**Bile acid levels in mouse liver from day 1 to day 56 after birth**

Whole livers were taken from C57BL/6 mice at several ages between the first day after birth and young adulthood, and bile acids were measured with a targeted LC-MS/MS kit. Mice were weaned at day 21, so the series spans milk feeding, weaning and the establishment of an adult gut microbiota. The liver makes primary bile acids such as cholic, chenodeoxycholic and muricholic acids and conjugates them to taurine or glycine. Gut bacteria deconjugate and dehydroxylate them into secondary bile acids such as deoxycholic acid, which return to the liver through the enterohepatic circulation.

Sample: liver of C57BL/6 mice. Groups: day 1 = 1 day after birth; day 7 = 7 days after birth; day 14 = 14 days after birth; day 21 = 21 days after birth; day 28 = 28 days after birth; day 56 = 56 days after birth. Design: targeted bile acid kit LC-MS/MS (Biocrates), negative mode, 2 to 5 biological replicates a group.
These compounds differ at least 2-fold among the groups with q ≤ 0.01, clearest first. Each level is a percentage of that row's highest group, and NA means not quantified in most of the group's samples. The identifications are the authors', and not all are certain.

Metabolite,day 1,day 7,day 14,day 21,day 28,day 56
Taurodeoxycholic acid,3,2,1,55,100,83
Glycochenodeoxycholic acid,100,31,16,15,10,10
Taurochenodeoxycholic acid,100,10,14,33,13,6
Tauromuricholic acid,100,36,20,20,12,9
Hyodeoxycholic acid,40,32,10,34,76,100
Tauroursodeoxycholic acid,67,32,30,100,78,24

Taurodeoxycholic acid, a conjugate of a bacterially made secondary bile acid, is barely present in the first two weeks and rises sharply from day 21, peaking at day 28. This fits gut bacterial bile acid metabolism maturing around weaning. By contrast, the conjugated primary bile acids taurochenodeoxycholic, tauromuricholic and glycochenodeoxycholic acid are highest on day 1 and lower thereafter.